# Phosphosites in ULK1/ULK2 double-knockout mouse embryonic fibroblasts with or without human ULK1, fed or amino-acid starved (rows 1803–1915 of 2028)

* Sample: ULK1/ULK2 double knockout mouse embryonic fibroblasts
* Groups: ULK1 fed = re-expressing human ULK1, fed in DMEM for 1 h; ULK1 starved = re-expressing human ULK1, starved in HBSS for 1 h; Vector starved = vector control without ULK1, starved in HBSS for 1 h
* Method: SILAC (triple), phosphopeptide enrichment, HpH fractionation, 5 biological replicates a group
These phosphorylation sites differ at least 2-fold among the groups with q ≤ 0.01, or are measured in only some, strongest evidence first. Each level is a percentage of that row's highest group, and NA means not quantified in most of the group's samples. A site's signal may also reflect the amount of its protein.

Pard3 S1042 (Partitioning defective 3 homolog) [Q99NH2]: ULK1 fed = 100, ULK1 starved = 49, Vector starved = 57; Pnkp S114 (Bifunctional polynucleotide phosphatase/kinase) [Q9JLV6]: ULK1 fed = 45, ULK1 starved = 100, Vector starved = 70; Asap1 S858 (Arf-GAP with SH3 domain, ANK repeat and PH domain-containing protein 1) [Q9QWY8]: ULK1 fed = 100, ULK1 starved = 52, Vector starved = 50; Ttc28 S2239 (Tetratricopeptide repeat protein 28) [Q80XJ3]: ULK1 fed = 100, ULK1 starved = 71, Vector starved = 48; Ahnak S5519 (AHNAK nucleoprotein) [E9Q616]: ULK1 fed = 50, ULK1 starved = 85, Vector starved = 100; Cttnbp2nl S562 (CTTNBP2 N-terminal-like protein) [Q99LJ0]: ULK1 fed = 100, ULK1 starved = 54, Vector starved = 44; Wnk1 S2007 (Serine/threonine-protein kinase WNK1) [P83741]: ULK1 fed = 45, ULK1 starved = 74, Vector starved = 100; Akap11 S1168 (A kinase anchor protein 11) [E9Q777]: ULK1 fed = 57, ULK1 starved = 47, Vector starved = 100; Tanc2 S5 (Protein TANC2) [A2A690]: ULK1 fed = 100, ULK1 starved = 47, Vector starved = 77.
Phldb1 S580 (Pleckstrin homology-like domain family B member 1) [Q6PDH0]: ULK1 fed = 100, ULK1 starved = 66, Vector starved = 48; Ccnd3 S264 (G1/S-specific cyclin-D3) [P30282]: ULK1 fed = 100, ULK1 starved = 71, Vector starved = 46; Trio S2674 (Triple functional domain protein) [Q0KL02]: ULK1 fed = 100, ULK1 starved = 46, Vector starved = 49; Serinc1 S364 (Serine incorporator 1) [Q9QZI8]: ULK1 fed = 100, ULK1 starved = 93, Vector starved = 45; Map2 S1539 (Microtubule-associated protein 2) [P20357]: ULK1 fed = 100, ULK1 starved = 69, Vector starved = 46; Mpzl1 Y264 (Myelin protein zero-like protein 1) [Q3TEW6]: ULK1 fed = 45, ULK1 starved = 90, Vector starved = 100; Yeats2 S640 (YEATS domain-containing protein 2) [Q3TUF7]: ULK1 fed = 100, ULK1 starved = 48, Vector starved = 64; Champ1 S375 (Chromosome alignment-maintaining phosphoprotein 1) [Q8K327]: ULK1 fed = 100, ULK1 starved = 48, Vector starved = 46; Prkg2 S110 (cGMP-dependent protein kinase 2) [Q61410]: ULK1 fed = 100, ULK1 starved = 67, Vector starved = 49.
Larp6 S56 (La-related protein 6) [Q8BN59]: ULK1 fed = 100, ULK1 starved = 75, Vector starved = 48; Alkbh5 S362 (RNA demethylase ALKBH5) [Q3TSG4]: ULK1 fed = 100, ULK1 starved = 55, Vector starved = 46; Ehmt2 S287 (Histone-lysine N-methyltransferase EHMT2) [Q9Z148]: ULK1 fed = 100, ULK1 starved = 64, Vector starved = 49; Irf2bp2 S226 (Interferon regulatory factor 2-binding protein 2) [E9Q1P8]: ULK1 fed = 100, ULK1 starved = 50, Vector starved = 62; Arhgef2 S151 (Rho guanine nucleotide exchange factor 2) [Q60875]: ULK1 fed = 49, ULK1 starved = 94, Vector starved = 100; Arid5b S566 (AT-rich interactive domain-containing protein 5B) [Q8BM75]: ULK1 fed = 100, ULK1 starved = 43, Vector starved = 44; Homer3 S120 (Homer protein homolog 3) [Q99JP6]: ULK1 fed = 100, ULK1 starved = 79, Vector starved = 46; Ajuba S185 (LIM domain-containing protein ajuba) [Q91XC0]: ULK1 fed = 100, ULK1 starved = 54, Vector starved = 44; Hook3 S238 (Protein Hook homolog 3) [Q8BUK6]: ULK1 fed = 43, ULK1 starved = 84, Vector starved = 100.
Add1 S724 (Alpha-adducin) [Q9QYC0]: ULK1 fed = 100, ULK1 starved = 67, Vector starved = 45; Gas2l1 S352 (GAS2-like protein 1) [Q8JZP9]: ULK1 fed = 49, ULK1 starved = 78, Vector starved = 100; Cad S1900 (Multifunctional protein CAD) [B2RQC6]: ULK1 fed = 41, ULK1 starved = 79, Vector starved = 100; Sun2 S83 (SUN domain-containing protein 2) [Q8BJS4]: ULK1 fed = 100, ULK1 starved = 49, Vector starved = 45; Arhgef2 S174 (Rho guanine nucleotide exchange factor 2) [Q60875]: ULK1 fed = 40, ULK1 starved = 100, Vector starved = 76; Nop2 S584 (28S rRNA (cytosine-C(5))-methyltransferase) [Q922K7]: ULK1 fed = 50, ULK1 starved = 74, Vector starved = 100; Wasl Y253 (Actin nucleation-promoting factor WASL) [Q91YD9]: ULK1 fed = 39, ULK1 starved = 100, Vector starved = 93; Jpt2 S30 (Jupiter microtubule associated homolog 2) [Q6PGH2]: ULK1 fed = 100, ULK1 starved = 49, Vector starved = 39; Tp53bp1 S571 (TP53-binding protein 1) [P70399]: ULK1 fed = 66, ULK1 starved = 100, Vector starved = 41.
Atg9a S18 (Autophagy-related protein 9A) [Q68FE2]: ULK1 fed = 33, ULK1 starved = 33, Vector starved = 100; Slx9 S192 (Ribosome biogenesis protein SLX9 homolog) [P58468]: ULK1 fed = 100, ULK1 starved = 40, Vector starved = 45; Crybg1 T1029 (Crystallin beta-gamma domain containing 1) [A0A0G2JG52]: ULK1 fed = 100, ULK1 starved = 49, Vector starved = 93; Nes S1114 (Nestin) [Q6P5H2]: ULK1 fed = 74, ULK1 starved = 100, Vector starved = 40; Nup35 S100 (Nucleoporin NUP35) [Q8R4R6]: ULK1 fed = 100, ULK1 starved = 35, Vector starved = 58; Strap S335 (Serine-threonine kinase receptor-associated protein) [Q9Z1Z2]: ULK1 fed = 100, ULK1 starved = 64, Vector starved = 44; Lmo7 S64 (LIM domain only 7) [E9PYF4]: ULK1 fed = 100, ULK1 starved = 42, Vector starved = 65; Fndc3a S1014 (Fibronectin type-III domain-containing protein 3A) [Q8BX90]: ULK1 fed = 100, ULK1 starved = 41, Vector starved = 75; Rrm2 T33 (Ribonucleoside-diphosphate reductase subunit M2) [P11157]: ULK1 fed = 100, ULK1 starved = 46, Vector starved = 62.
Arid5b S688 (AT-rich interactive domain-containing protein 5B) [Q8BM75]: ULK1 fed = 100, ULK1 starved = 47, Vector starved = 56; Map1b S1204 (Microtubule-associated protein 1B) [P14873]: ULK1 fed = 37, ULK1 starved = 100, Vector starved = 79; Abi3bp S404 (ABI family member 3 binding protein) [Q59IW6]: ULK1 fed = 100, ULK1 starved = 43, Vector starved = 43; Ckap4 S26 (Cytoskeleton-associated protein 4) [Q8BMK4]: ULK1 fed = 100, ULK1 starved = 75, Vector starved = 50; Tmcc2 S533 (Transmembrane and coiled-coil domains protein 2) [Q80W04]: ULK1 fed = 100, ULK1 starved = 82, Vector starved = 33; Flnb Y1687 (Filamin-B) [Q80X90]: ULK1 fed = 48, ULK1 starved = 82, Vector starved = 100; Kif21a S855 (Kinesin-like protein KIF21A) [Q9QXL2]: ULK1 fed = 100, ULK1 starved = 41, Vector starved = 65; Tom1 S462 (Target of Myb1 membrane trafficking protein) [O88746]: ULK1 fed = 100, ULK1 starved = 39, Vector starved = 35; Ppp1r7 S12 (Protein phosphatase 1 regulatory subunit 7) [Q3UM45]: ULK1 fed = 63, ULK1 starved = 100, Vector starved = 50.
Smchd1 T1936 (Structural maintenance of chromosomes flexible hinge domain-containing protein 1) [Q6P5D8]: ULK1 fed = 100, ULK1 starved = 44, Vector starved = 77; Sox5 S414 (Transcription factor SOX-5) [P35710]: ULK1 fed = 100, ULK1 starved = 46, Vector starved = 54; Pdcd11 S165 (Protein RRP5 homolog) [Q6NS46]: ULK1 fed = 100, ULK1 starved = 42, Vector starved = 47; Pten S385 (Phosphatidylinositol 3,4,5-trisphosphate 3-phosphatase and dual-specificity protein phosphatase PTEN) [O08586]: ULK1 fed = 100, ULK1 starved = 51, Vector starved = 44; Aqp1 S247 (Aquaporin-1) [Q02013]: ULK1 fed = 100, ULK1 starved = 46, Vector starved = 84; Sync S3 (Syncoilin) [Q9EPM5]: ULK1 fed = 41, ULK1 starved = 87, Vector starved = 100; Trim24 S655 (Transcription intermediary factor 1-alpha) [Q64127]: ULK1 fed = 100, ULK1 starved = 59, Vector starved = 49; Mia2 S1124 (Melanoma inhibitory activity protein 2) [Q91ZV0]: ULK1 fed = 46, ULK1 starved = 76, Vector starved = 100; Gja1 S328 (Gap junction alpha-1 protein) [P23242]: ULK1 fed = 100, ULK1 starved = 53, Vector starved = 44.
Nradd T91 (Death domain-containing membrane protein NRADD) [Q8CJ26]: ULK1 fed = 44, ULK1 starved = 75, Vector starved = 100; Irs1 S369 (Insulin receptor substrate 1) [P35569]: ULK1 fed = 100, ULK1 starved = 46, Vector starved = 45; Snx2 T104 (Sorting nexin-2) [Q9CWK8]: ULK1 fed = 100, ULK1 starved = 51, Vector starved = 47; Incenp T388 (Inner centromere protein) [Q9WU62]: ULK1 fed = 100, ULK1 starved = 47, Vector starved = 49; Ccdc9b S190 (Coiled-coil domain-containing protein 9B) [A3KGF9]: ULK1 fed = 46, ULK1 starved = 75, Vector starved = 100; Phf14 S283 (PHD finger protein 14) [Q9D4H9]: ULK1 fed = 42, ULK1 starved = 80, Vector starved = 100; Tmbim1 S81 (Protein lifeguard 3) [Q8BJZ3]: ULK1 fed = 100, ULK1 starved = 97, Vector starved = 46; Ablim1 S470 (Actin-binding LIM protein 1) [Q8K4G5]: ULK1 fed = 100, ULK1 starved = 49, Vector starved = 48; Ahnak S2371 (AHNAK nucleoprotein) [E9Q616]: ULK1 fed = 100, ULK1 starved = 47, Vector starved = 61.
Lmo7 S654 (LIM domain only 7) [E9PYF4]: ULK1 fed = 100, ULK1 starved = 44, Vector starved = 44; Npm1 S139 (Nucleophosmin) [Q61937]: ULK1 fed = 100, ULK1 starved = 42, Vector starved = 54; Cmklr1 S350 (Chemerin-like receptor 1) [P97468]: ULK1 fed = 100, ULK1 starved = 51, Vector starved = 46; Xaf1 S127 (XIAP-associated factor 1) [Q5NBU8]: ULK1 fed = 100, ULK1 starved = 50, Vector starved = 45; Marcks S63 (Myristoylated alanine-rich C-kinase substrate) [P26645]: ULK1 fed = 100, ULK1 starved = 57, Vector starved = 45; Pxn S258 (Paxillin) [Q8VI36]: ULK1 fed = 100, ULK1 starved = 47, Vector starved = 65; Emg1 S16 (Ribosomal RNA small subunit methyltransferase NEP1) [O35130]: ULK1 fed = 100, ULK1 starved = 58, Vector starved = 49; Cast T479 (Calpastatin) [P51125]: ULK1 fed = 40, ULK1 starved = 69, Vector starved = 100; Cdc42ep1 T34 (Cdc42 effector protein 1) [Q91W92]: ULK1 fed = 39, ULK1 starved = 60, Vector starved = 100.
Larp4b S453 (La-related protein 4B) [Q6A0A2]: ULK1 fed = 100, ULK1 starved = 49, Vector starved = 52; Tp53bp2 S328 (Apoptosis-stimulating of p53 protein 2) [Q8CG79]: ULK1 fed = 100, ULK1 starved = 68, Vector starved = 49; Ahnak S42 (AHNAK nucleoprotein) [E9Q616]: ULK1 fed = 100, ULK1 starved = 42, Vector starved = 66; Pbk S58 (Lymphokine-activated killer T-cell-originated protein kinase) [Q9JJ78]: ULK1 fed = 100, ULK1 starved = 41, Vector starved = 62; Cald1 S728 (Caldesmon 1) [E9QA15]: ULK1 fed = 100, ULK1 starved = 48, Vector starved = 85; Auts2 S941 (Autism susceptibility gene 2 protein homolog) [A0A087WPF7]: ULK1 fed = 65, ULK1 starved = 45, Vector starved = 100; Rims2 S479 (Regulating synaptic membrane exocytosis protein 2) [Q9EQZ7]: ULK1 fed = 41, ULK1 starved = 100, Vector starved = 73; Dok1 S415 (Docking protein 1) [P97465]: ULK1 fed = 50, ULK1 starved = 68, Vector starved = 100; Baz1b S204 (Tyrosine-protein kinase BAZ1B) [Q9Z277]: ULK1 fed = 100, ULK1 starved = 43, Vector starved = 51.
Marcks T79 (Myristoylated alanine-rich C-kinase substrate) [P26645]: ULK1 fed = 100, ULK1 starved = 44, Vector starved = 71; Cgn S90 (Cingulin) [P59242]: ULK1 fed = 100, ULK1 starved = 68, Vector starved = 47; Tbx3 S438 (T-box transcription factor TBX3) [P70324]: ULK1 fed = 100, ULK1 starved = 59, Vector starved = 36; Nolc1 T400 (Nucleolar and coiled-body phosphoprotein 1) [E9Q5C9]: ULK1 fed = 100, ULK1 starved = 44, Vector starved = 47; Rsl1d1 T360 (Ribosomal L1 domain-containing protein 1) [Q8BVY0]: ULK1 fed = 100, ULK1 starved = 47, Vector starved = 43; Ahctf1 S2202 (Protein ELYS) [Q8CJF7]: ULK1 fed = 100, ULK1 starved = 43, Vector starved = 46; Cstf2 S527 (Cleavage stimulation factor subunit 2) [Q8BIQ5]: ULK1 fed = 47, ULK1 starved = 100, Vector starved = 66; Nexn S288 (Nexilin) [Q7TPW1]: ULK1 fed = 42, ULK1 starved = 58, Vector starved = 100; Gorasp2 S418 (Golgi reassembly-stacking protein 2) [Q99JX3]: ULK1 fed = 100, ULK1 starved = 47, Vector starved = 62.
Tsc1 S535 (Hamartin) [Q9EP53]: ULK1 fed = 46, ULK1 starved = 100, Vector starved = 38; Ptpn13 S240 (Tyrosine-protein phosphatase non-receptor type 13) [Q64512]: ULK1 fed = 100, ULK1 starved = 64, Vector starved = 47; Smarca4 T609 (SWI/SNF-related matrix-associated actin-dependent regulator of chromatin subfamily A member 4) [Q3TKT4]: ULK1 fed = 49, ULK1 starved = 97, Vector starved = 100; Il1rap S566 (Interleukin-1 receptor accessory protein) [Q61730]: ULK1 fed = 100, ULK1 starved = 43, Vector starved = 45; Baz1b S330 (Tyrosine-protein kinase BAZ1B) [Q9Z277]: ULK1 fed = 100, ULK1 starved = 42, Vector starved = 64; Cavin2 S178 (Caveolae-associated protein 2) [Q63918]: ULK1 fed = 50, ULK1 starved = 61, Vector starved = 100; Camk2d T331 (Calcium/calmodulin-dependent protein kinase type II subunit delta) [Q6PHZ2]: ULK1 fed = 86, ULK1 starved = 49, Vector starved = 100; Yap1 S113 (Transcriptional coactivator YAP1) [P46938]: ULK1 fed = 44, ULK1 starved = 100, Vector starved = 96; Ccdc6 S247 (Coiled-coil domain-containing protein 6) [D3YZP9]: ULK1 fed = 43, ULK1 starved = 79, Vector starved = 100.
Pacs1 T44 (Phosphofurin acidic cluster sorting protein 1) [Q8K212]: ULK1 fed = 48, ULK1 starved = 100, Vector starved = 81; Ankrd17 S1936 (Ankyrin repeat domain-containing protein 17) [Q99NH0]: ULK1 fed = 100, ULK1 starved = 45, Vector starved = 39; Bltp1 S1305 (Bridge-like lipid transfer protein family member 1) [A2AAE1]: ULK1 fed = 100, ULK1 starved = 73, Vector starved = 47; Alpk1 S648 (Alpha-protein kinase 1) [Q9CXB8]: ULK1 fed = 48, ULK1 starved = 74, Vector starved = 100; Ccne1 S385 (G1/S-specific cyclin-E1) [Q61457]: ULK1 fed = 49, ULK1 starved = 70, Vector starved = 100.